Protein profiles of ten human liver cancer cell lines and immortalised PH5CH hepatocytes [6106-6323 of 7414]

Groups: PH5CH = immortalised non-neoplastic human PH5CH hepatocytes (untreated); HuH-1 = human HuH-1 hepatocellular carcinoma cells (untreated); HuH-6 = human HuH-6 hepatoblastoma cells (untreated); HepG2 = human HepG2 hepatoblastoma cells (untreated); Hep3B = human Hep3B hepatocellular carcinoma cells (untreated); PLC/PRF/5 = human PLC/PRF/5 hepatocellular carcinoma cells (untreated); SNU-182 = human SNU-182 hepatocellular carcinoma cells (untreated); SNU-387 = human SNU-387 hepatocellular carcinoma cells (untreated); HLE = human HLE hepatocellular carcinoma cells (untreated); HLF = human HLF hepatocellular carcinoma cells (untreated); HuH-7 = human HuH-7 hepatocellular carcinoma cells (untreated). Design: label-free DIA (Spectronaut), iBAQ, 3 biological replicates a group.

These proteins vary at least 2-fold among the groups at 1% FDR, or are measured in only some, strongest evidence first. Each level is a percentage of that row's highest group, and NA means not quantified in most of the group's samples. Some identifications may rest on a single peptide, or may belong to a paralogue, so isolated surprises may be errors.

symbol,name,PH5CH,HuH-1,HuH-6,HepG2,Hep3B,PLC/PRF/5,SNU-182,SNU-387,HLE,HLF,HuH-7
ZNF428,Zinc finger protein 428,48,52,24,45,100,31,92,44,58,50,97
TFAM,"Transcription factor A, mitochondrial",100,84,73,97,71,55,58,42,68,52,70
ENY2,Transcription and mRNA export factor ENY2,77,73,67,71,100,61,65,29,47,63,61
VPS4B,Vacuolar protein sorting-associated protein 4B,86,48,73,77,64,62,86,100,68,74,74
GTF3C1,General transcription factor 3C polypeptide 1,58,56,80,100,55,69,44,39,65,72,57
TIMM8A,Mitochondrial import inner membrane translocase subunit Tim8 A,55,20,22,33,22,12,21,73,100,21,19
DMAC1,Distal membrane-arm assembly complex protein 1,10,34,100,70,59,39,77,43,60,58,25
ATR,Serine/threonine-protein kinase ATR,34,41,29,20,49,20,31,19,85,100,52
ARHGEF7,Rho guanine nucleotide exchange factor 7,61,44,53,62,61,56,100,97,25,57,42
BIRC6,Dual E2 ubiquitin-conjugating enzyme/E3 ubiquitin-protein ligase BIRC6,53,41,100,52,35,70,72,50,50,52,40
MTIF2,"Translation initiation factor IF-2, mitochondrial",27,98,85,65,20,100,77,27,22,18,56
SNX24,Sorting nexin-24,45,53,100,68,48,56,94,23,53,47,42
MEF2C,Myocyte-specific enhancer factor 2C,40,40,NA,NA,76,NA,64,61,28,25,100
SLC9A8,Sodium/hydrogen exchanger 8,NA,61,65,70,NA,100,69,35,NA,32,NA
RMDN1,Regulator of microtubule dynamics protein 1,70,40,72,74,79,65,100,72,51,53,62
RGS3,Regulator of G-protein signaling 3,26,33,80,42,26,NA,100,22,12,NA,71
BRD9,Bromodomain-containing protein 9,100,45,43,50,32,12,68,21,17,26,50
SENP1,Sentrin-specific protease 1,100,48,53,32,48,37,32,37,71,51,32
ARFGEF1,Brefeldin A-inhibited guanine nucleotide-exchange protein 1,47,43,68,56,34,100,52,20,48,55,68
ZFYVE27,Protrudin,47,60,78,47,83,100,91,95,70,68,21
TBP,TATA-box-binding protein,38,71,64,100,45,70,82,28,12,38,48
BUD13,BUD13 homolog,55,100,99,88,62,67,44,41,85,88,53
UBE2E2,Ubiquitin-conjugating enzyme E2 E2,55,56,87,NA,52,53,74,18,100,56,NA
EIF2AK3,Eukaryotic translation initiation factor 2-alpha kinase 3,26,24,52,66,66,84,44,69,25,29,100
HBS1L,HBS1-like protein,69,79,41,56,93,66,52,78,68,80,100
RAPGEF1,Rap guanine nucleotide exchange factor 1,14,39,77,23,44,45,30,100,52,52,80
ACACA,Acetyl-CoA carboxylase 1,67,100,62,57,65,74,46,49,64,62,74
NAA80,N-alpha-acetyltransferase 80,39,92,71,36,33,100,NA,49,100,99,83
CREBBP,CREB-binding protein,100,72,85,62,82,38,50,67,64,66,70
ARID2,AT-rich interactive domain-containing protein 2,75,57,82,52,57,53,69,35,100,76,73
SLC35C2,Solute carrier family 35 member C2,42,40,100,59,NA,87,56,75,19,30,66
STRIP1,Striatin-interacting protein 1,63,41,59,87,61,55,78,100,99,87,79
EIF2B3,Translation initiation factor eIF2B subunit gamma,58,96,90,75,48,66,73,90,100,90,66
PIP4P1,"Type 1 phosphatidylinositol 4,5-bisphosphate 4-phosphatase",49,74,52,99,60,100,54,33,65,63,93
MIB1,E3 ubiquitin-protein ligase MIB1,58,31,48,30,40,48,27,100,59,82,45
MAF1,Repressor of RNA polymerase III transcription MAF1 homolog,52,41,NA,100,81,24,53,NA,34,28,NA
KPNA6,Importin subunit alpha-7,51,58,81,53,48,48,66,100,100,92,61
MRPL49,Large ribosomal subunit protein mL49,55,81,64,100,44,55,47,45,58,51,37
ARHGEF11,Rho guanine nucleotide exchange factor 11,40,71,30,52,46,85,66,100,43,62,60
NRBP1,Nuclear receptor-binding protein,72,33,53,35,32,37,84,60,100,53,49
SEC61A2,Protein transport protein Sec61 subunit alpha isoform 2,45,33,84,68,50,77,55,68,43,41,100
H1-2,Histone H1.2,100,39,47,90,63,49,36,83,21,44,59
NAA20,N-alpha-acetyltransferase 20,69,61,64,71,61,100,71,43,60,73,74
DENND4C,DENN domain-containing protein 4C,59,38,83,70,58,57,62,100,86,81,69
ZDHHC13,Palmitoyltransferase ZDHHC13,65,38,35,54,100,42,72,91,33,43,40
ERCC5,DNA excision repair protein ERCC-5,26,42,51,100,81,77,45,49,30,32,41
MOXD1,DBH-like monooxygenase protein 1,14,NA,NA,NA,52,NA,100,57,77,NA,NA
RER1,Protein RER1,42,46,100,53,55,87,67,76,54,60,42
MIS12,Protein MIS12 homolog,100,71,49,58,64,40,33,85,58,64,58
SRPK2,SRSF protein kinase 2,69,63,59,45,54,100,54,33,44,43,68
BTF3,Transcription factor BTF3,73,75,78,55,63,67,67,43,85,100,60
SLC7A6OS,Probable RNA polymerase II nuclear localization protein SLC7A6OS,65,62,51,37,64,40,29,49,99,86,100
FST,Follistatin,NA,NA,NA,NA,NA,100,28,NA,13,NA,100
SUPT16H,FACT complex subunit SPT16,71,77,55,92,100,44,56,46,66,99,59
NUDT4B,Diphosphoinositol polyphosphate phosphohydrolase NUDT4B,NA,34,100,41,67,42,NA,NA,NA,NA,20
ATP5MF,"ATP synthase F(0) complex subunit f, mitochondrial",41,69,60,100,59,50,52,35,41,43,67
B3GNTL1,Queuosine-tRNA galactosyltransferase,NA,NA,NA,54,NA,27,100,NA,39,32,78
TEX2,Testis-expressed protein 2,82,51,27,61,68,48,47,100,98,60,74
UBR7,Putative E3 ubiquitin-protein ligase UBR7,67,37,43,36,37,36,32,76,100,66,43
THTPA,Thiamine-triphosphatase,78,73,NA,18,41,26,11,78,100,90,25
CDC37,Hsp90 co-chaperone Cdc37,100,47,51,60,88,50,62,58,52,45,72
INTS3,Integrator complex subunit 3,75,100,70,53,94,65,53,35,70,84,60
SMAD4,Mothers against decapentaplegic homolog 4,64,55,71,65,57,66,37,53,47,53,100
PNPLA2,Patatin-like phospholipase domain-containing protein 2,44,89,65,100,67,85,51,18,41,62,70
TRIM5,Tripartite motif-containing protein 5,33,51,59,46,70,46,53,29,100,74,57
FSD1,Fibronectin type III and SPRY domain-containing protein 1,100,NA,NA,NA,11,13,49,NA,31,76,11
FXN,"Frataxin, mitochondrial",60,30,41,59,62,17,36,100,48,16,36
CPNE1,Copine-1,19,48,62,70,40,57,47,72,36,100,74
MOCS2,Molybdopterin synthase sulfur carrier subunit,61,52,49,26,54,68,76,72,100,89,76
GAK,Cyclin-G-associated kinase,74,54,59,47,100,72,69,43,93,68,95
MTRF1L,"Peptide chain release factor 1-like, mitochondrial",NA,55,24,100,36,43,47,NA,35,28,30
ADCY3,Adenylate cyclase type 3,16,NA,100,NA,NA,17,59,NA,NA,15,NA
ZNF512,Zinc finger protein 512,56,40,75,65,NA,40,100,55,44,51,39
NEDD1,Protein NEDD1,96,36,67,45,51,85,89,100,52,62,69
TOR1A,Torsin-1A,71,43,84,45,60,59,100,54,33,45,59
EIF2S3B,Eukaryotic translation initiation factor 2 subunit 3B,43,59,61,48,40,100,61,35,61,63,36
DDO,D-aspartate oxidase,NA,32,NA,59,NA,NA,NA,15,62,100,NA
TP53RK,EKC/KEOPS complex subunit TP53RK,68,100,76,82,42,57,85,63,80,92,47
SLC25A30,Kidney mitochondrial carrier protein 1,25,NA,44,49,NA,66,NA,NA,100,72,NA
ATF1,Cyclic AMP-dependent transcription factor ATF-1,100,50,35,43,75,31,14,62,94,47,53
GCAT,"2-amino-3-ketobutyrate coenzyme A ligase, mitochondrial",21,83,91,40,20,NA,37,17,26,100,82
KIF1B,Kinesin-like protein KIF1B,44,53,95,61,50,68,57,56,84,100,71
CFL1,Cofilin-1,100,76,63,48,82,74,67,86,97,97,71
POLR3B,DNA-directed RNA polymerase III subunit RPC2,52,46,44,100,49,41,58,17,45,48,46
MTPAP,"Poly(A) RNA polymerase, mitochondrial",98,56,56,85,62,100,40,53,54,65,42
PABPN1,Polyadenylate-binding protein 2,68,90,63,100,81,46,49,73,74,74,74
HNRNPH2,Heterogeneous nuclear ribonucleoprotein H2,84,63,55,90,77,60,96,100,84,79,43
RNF5,E3 ubiquitin-protein ligase RNF5,45,52,21,36,100,45,57,14,50,42,55
CEP192,Centrosomal protein of 192 kDa,47,53,41,40,49,49,80,60,88,91,100
MTX1,Metaxin-1,49,89,94,100,100,98,82,70,69,69,70
VPS11,Vacuolar protein sorting-associated protein 11 homolog,44,52,55,63,56,78,100,55,55,57,38
NUFIP1,FMR1-interacting protein NUFIP1,100,30,64,62,NA,10,NA,NA,67,60,24
FBXL19,F-box/LRR-repeat protein 19,89,NA,NA,NA,38,19,100,21,37,29,NA
NEBL,Nebulette,52,31,91,54,51,100,65,96,21,41,46
TTC12,Tetratricopeptide repeat protein 12,26,31,100,40,24,35,30,54,55,55,44
RRP8,Ribosomal RNA-processing protein 8,40,99,83,89,53,62,65,38,100,85,55
TDP2,Tyrosyl-DNA phosphodiesterase 2,55,100,51,60,62,96,30,34,62,43,46
CSTF1,Cleavage stimulation factor subunit 1,74,86,72,75,67,45,83,48,77,100,51
SLC6A14,Sodium- and chloride-dependent neutral and basic amino acid transporter B(0+),NA,NA,NA,11,100,NA,NA,NA,NA,NA,18
SYNRG,Synergin gamma,71,87,42,49,100,50,44,42,81,71,74
NSUN3,"tRNA (cytosine(34)-C(5))-methyltransferase, mitochondrial",NA,73,NA,100,11,NA,NA,NA,NA,NA,NA
TUT4,Terminal uridylyltransferase 4,34,49,84,42,49,46,67,27,65,63,100
XPOT,Exportin-T,68,100,55,66,67,60,79,77,75,77,46
RNF185,E3 ubiquitin-protein ligase RNF185,56,44,44,59,95,81,18,100,71,53,88
PAF1,RNA polymerase II-associated factor 1 homolog,100,77,71,68,88,73,65,49,77,75,72
PIN4,Peptidyl-prolyl cis-trans isomerase NIMA-interacting 4,45,87,50,90,68,100,87,44,48,58,62
COPS7B,COP9 signalosome complex subunit 7b,72,42,82,94,62,29,100,74,35,71,64
SENP2,Sentrin-specific protease 2,46,40,32,33,100,42,46,88,31,39,47
CCP110,Centriolar coiled-coil protein of 110 kDa,90,NA,NA,31,NA,20,NA,77,64,100,NA
MAPK10,Mitogen-activated protein kinase 10,51,62,55,48,30,35,100,77,45,47,69
PTPRD,Receptor-type tyrosine-protein phosphatase delta,63,55,44,84,100,86,97,22,63,37,80
HMBOX1,Homeobox-containing protein 1,33,NA,19,55,34,NA,NA,NA,NA,NA,100
GAR1,H/ACA ribonucleoprotein complex subunit 1,71,93,73,100,86,60,47,77,74,62,56
VPS13A,Intermembrane lipid transfer protein VPS13A,65,59,53,62,46,65,54,89,36,43,100
TYK2,Non-receptor tyrosine-protein kinase TYK2,100,45,56,56,88,62,94,97,73,64,81
TTC21B,Tetratricopeptide repeat protein 21B,36,30,16,43,100,32,50,85,77,80,51
COX4I1,"Cytochrome c oxidase subunit 4 isoform 1, mitochondrial",65,100,67,85,73,98,77,55,49,37,83
ELMO2,Engulfment and cell motility protein 2,75,36,44,97,44,76,62,82,100,73,78
MRPL48,Large ribosomal subunit protein mL48,60,94,66,100,56,69,53,56,62,49,67
RPP38,Ribonuclease P protein subunit p38,74,100,78,74,70,88,66,58,61,62,41
BAG4,BAG family molecular chaperone regulator 4,80,19,43,37,51,52,18,21,42,21,100
SUMO1,Small ubiquitin-related modifier 1,76,36,38,57,100,45,82,70,74,48,59
GGA1,ADP-ribosylation factor-binding protein GGA1,47,60,69,47,100,52,31,91,48,61,77
TOMM40L,Mitochondrial import receptor subunit TOM40B,NA,49,22,100,36,NA,NA,NA,NA,NA,NA
HAUS2,HAUS augmin-like complex subunit 2,100,35,79,40,70,35,67,54,55,53,74
KIF9,Kinesin-like protein KIF9,NA,NA,NA,NA,NA,100,NA,NA,NA,NA,13
RNASE4,Ribonuclease 4,NA,23,NA,86,NA,NA,100,30,NA,NA,10
IPP,Actin-binding protein IPP,NA,NA,31,NA,27,NA,NA,72,94,100,NA
NCOA3,Nuclear receptor coactivator 3,57,71,51,55,32,62,51,41,100,73,32
LIME1,Lck-interacting transmembrane adapter 1,NA,NA,NA,100,16,NA,NA,NA,NA,NA,NA
POFUT1,GDP-fucose protein O-fucosyltransferase 1,35,41,60,66,63,70,85,55,77,100,55
ABCA13,ATP-binding cassette sub-family A member 13,47,38,34,25,27,38,47,100,25,35,38
CSTF2,Cleavage stimulation factor subunit 2,89,42,33,36,54,24,57,79,100,46,38
SEC13,Protein SEC13 homolog,43,83,68,96,55,83,100,89,53,43,77
GTF2E1,General transcription factor IIE subunit 1,73,48,55,66,82,65,40,46,50,33,100
CNOT4,CCR4-NOT transcription complex subunit 4,100,95,69,35,65,65,72,64,59,43,79
KRI1,Protein KRI1 homolog,100,76,41,43,69,57,68,47,71,70,74
NHP2,H/ACA ribonucleoprotein complex subunit 2,67,100,73,98,81,59,39,69,88,65,58
HAUS1,HAUS augmin-like complex subunit 1,93,27,51,40,70,27,34,36,100,93,88
LINC02877,Putative uncharacterized protein encoded by LINC02877,85,46,85,NA,71,26,NA,NA,NA,NA,100
BMI1,Polycomb complex protein BMI-1,39,53,45,41,51,45,23,25,65,100,29
BRD2,Bromodomain-containing protein 2,100,63,42,49,88,80,60,65,72,70,46
ATL1,Atlastin-1,61,57,60,83,69,98,85,100,53,55,43
NOP53,Ribosome biogenesis protein NOP53,45,99,81,100,40,80,40,38,83,74,47
SPINK1,Serine protease inhibitor Kazal-type 1,NA,25,56,NA,NA,NA,NA,NA,NA,NA,100
RELCH,RAB11-binding protein RELCH,78,41,68,74,58,86,87,100,100,89,90
ZBTB2,Zinc finger and BTB domain-containing protein 2,52,77,22,60,100,21,35,29,79,60,58
NDUFAF2,NADH dehydrogenase [ubiquinone] 1 alpha subcomplex assembly factor 2,33,45,23,58,18,33,47,100,98,33,31
MT-ND3,NADH-ubiquinone oxidoreductase chain 3,29,54,39,100,37,47,56,47,55,64,45
GCN1,Stalled ribosome sensor GCN1,34,100,56,56,65,87,53,54,32,65,43
UNK,RING finger protein unkempt homolog,78,57,23,60,51,25,89,93,100,44,44
NUP58,Nucleoporin p58/p45,21,13,36,49,35,14,20,100,21,24,58
ABLIM2,Actin-binding LIM protein 2,NA,NA,NA,NA,100,12,NA,NA,NA,NA,21
FAM20B,Glycosaminoglycan xylosylkinase,55,33,59,100,67,60,86,85,38,41,56
EIF4ENIF1,Eukaryotic translation initiation factor 4E transporter,88,59,41,80,100,57,64,80,85,93,100
MRPL38,Large ribosomal subunit protein mL38,46,73,62,100,44,65,55,48,73,59,45
NCK1,SH2/SH3 adapter protein NCK1,55,58,95,42,50,54,60,100,53,47,59
PEX16,Peroxisomal membrane protein PEX16,25,77,45,44,89,74,31,100,54,52,39
VCPIP1,Deubiquitinating protein VCPIP1,96,100,39,45,49,65,56,71,77,47,88
PPIA,Peptidyl-prolyl cis-trans isomerase A,60,79,62,40,100,75,54,63,58,58,48
CBR4,3-oxoacyl-[acyl-carrier-protein] reductase,39,40,54,100,99,58,22,42,22,68,59
PANK2,"Pantothenate kinase 2, mitochondrial",54,49,97,68,64,42,46,84,100,81,73
UBL7,Ubiquitin-like protein 7,86,37,32,21,63,41,98,93,97,59,100
TSPAN7,Tetraspanin-7,NA,67,NA,12,NA,100,NA,NA,NA,NA,78
SEPHS1,"Selenide, water dikinase 1",52,75,69,70,61,100,43,79,43,57,61
RNF34,E3 ubiquitin-protein ligase RNF34,77,86,68,52,100,93,49,66,29,20,55
RCN3,Reticulocalbin-3,23,NA,NA,NA,NA,100,NA,15,NA,NA,NA
POMGNT2,"Protein O-linked-mannose beta-1,4-N-acetylglucosaminyltransferase 2",26,59,86,63,64,100,48,NA,46,39,70
RBL1,Retinoblastoma-like protein 1,83,54,94,56,50,76,31,95,91,100,52
NDUFAF1,"Complex I intermediate-associated protein 30, mitochondrial",93,98,75,90,100,79,98,34,44,56,74
COG4,Conserved oligomeric Golgi complex subunit 4,69,52,61,96,48,94,71,100,52,66,83
MRPS15,Small ribosomal subunit protein uS15m,78,73,73,100,46,68,67,69,58,51,54
SIK2,Serine/threonine-protein kinase SIK2,33,20,26,48,51,100,40,11,49,51,27
AFTPH,Aftiphilin,84,62,44,47,100,57,23,57,83,68,71
MRPL13,Large ribosomal subunit protein uL13m,57,80,64,100,59,54,56,46,62,53,54
CEBPG,CCAAT/enhancer-binding protein gamma,43,55,42,42,53,81,51,100,41,36,75
CMTM3,CKLF-like MARVEL transmembrane domain-containing protein 3,NA,NA,NA,100,45,NA,24,51,NA,24,38
GFPT2,Glutamine--fructose-6-phosphate aminotransferase [isomerizing] 2,64,47,45,50,46,81,55,100,51,51,72
PHF10,PHD finger protein 10,42,53,71,100,41,49,73,23,46,40,38
SMARCD1,SWI/SNF-related matrix-associated actin-dependent regulator of chromatin subfamily D member 1,53,51,99,65,60,75,48,40,75,100,67
PUM1,Pumilio homolog 1,76,70,100,77,80,43,69,78,76,72,80
KARS1,Lysine--tRNA ligase,63,100,50,92,45,59,62,44,52,81,86
ELP6,Elongator complex protein 6,50,100,52,58,38,54,57,25,62,79,66
PHC2,Polyhomeotic-like protein 2,42,46,54,96,100,44,60,62,65,91,85
DMXL1,DmX-like protein 1,16,18,17,15,16,100,25,26,24,30,11
NDUFS6,"NADH dehydrogenase [ubiquinone] iron-sulfur protein 6, mitochondrial",41,53,41,100,30,52,42,55,34,38,42
C2CD5,C2 domain-containing protein 5,72,56,60,70,100,85,37,83,90,98,71
PTEN,"Phosphatidylinositol 3,4,5-trisphosphate 3-phosphatase and dual-specificity protein phosphatase PTEN",63,100,37,40,30,25,94,78,66,58,33
SPATA18,Mitochondria-eating protein,NA,NA,100,15,NA,NA,NA,NA,NA,NA,NA
HMGN2,Non-histone chromosomal protein HMG-17,89,17,41,13,14,22,54,48,68,79,100
RNF40,E3 ubiquitin-protein ligase BRE1B,100,53,41,49,49,41,61,53,63,71,40
SNRPB2,U2 small nuclear ribonucleoprotein B'',68,89,95,100,83,90,74,37,73,75,99
MRPS6,Small ribosomal subunit protein bS6m,100,63,88,90,68,61,70,47,69,69,58
AQR,RNA helicase aquarius,62,100,57,71,66,45,56,51,41,53,49
SLC47A1,Multidrug and toxin extrusion protein 1,NA,40,NA,100,79,NA,26,NA,NA,NA,NA
GLYCTK,Glycerate kinase,NA,80,64,100,52,48,NA,NA,27,19,42
RBM45,RNA-binding protein 45,45,73,100,71,44,85,76,43,72,72,46
POC1A,POC1 centriolar protein homolog A,53,NA,17,NA,NA,NA,NA,NA,100,91,NA
GPBP1,Vasculin,89,94,82,44,89,46,27,47,82,94,100
TIPRL,TIP41-like protein,66,100,64,35,89,90,52,73,58,86,52
CPLANE2,Ciliogenesis and planar polarity effector 2,40,NA,37,NA,NA,NA,NA,30,99,100,NA
LMAN2L,VIP36-like protein,52,36,64,100,48,71,97,62,32,48,57
MYO18A,Unconventional myosin-XVIIIa,46,88,44,64,87,49,40,49,36,61,100
ENOPH1,Enolase-phosphatase E1,40,45,65,100,64,75,52,30,53,96,61
RAVER2,Ribonucleoprotein PTB-binding 2,31,43,56,100,NA,34,93,NA,65,51,NA
GLT8D1,Glycosyltransferase 8 domain-containing protein 1,72,51,31,100,51,45,77,87,62,29,53
RAP1GAP,Rap1 GTPase-activating protein 1,NA,62,36,45,100,NA,20,NA,NA,NA,60
GLO1,Lactoylglutathione lyase,71,45,40,57,48,86,94,100,88,64,68
ZC3H18,Zinc finger CCCH domain-containing protein 18,72,83,57,71,59,37,54,49,46,46,100
EOGT,EGF domain-specific O-linked N-acetylglucosamine transferase,15,67,47,54,50,76,45,85,69,100,63
OSGEPL1,"tRNA N6-adenosine threonylcarbamoyltransferase, mitochondrial",54,74,47,62,50,96,100,55,53,57,48
SLC25A4,ADP/ATP translocase 1,45,46,72,92,34,100,51,41,38,61,55
S1PR3,Sphingosine 1-phosphate receptor 3,44,NA,NA,NA,NA,NA,28,100,NA,NA,45
CCDC43,Coiled-coil domain-containing protein 43,54,48,81,100,81,99,60,39,76,89,56
MERTK,Tyrosine-protein kinase Mer,74,28,49,100,NA,17,67,54,74,81,22
NKAPD1,Uncharacterized protein NKAPD1,81,82,69,86,73,71,64,15,100,77,76
GPRIN1,G protein-regulated inducer of neurite outgrowth 1,64,38,22,18,46,30,21,39,100,61,27
SMIM12,Small integral membrane protein 12,65,100,83,81,92,84,55,31,81,87,76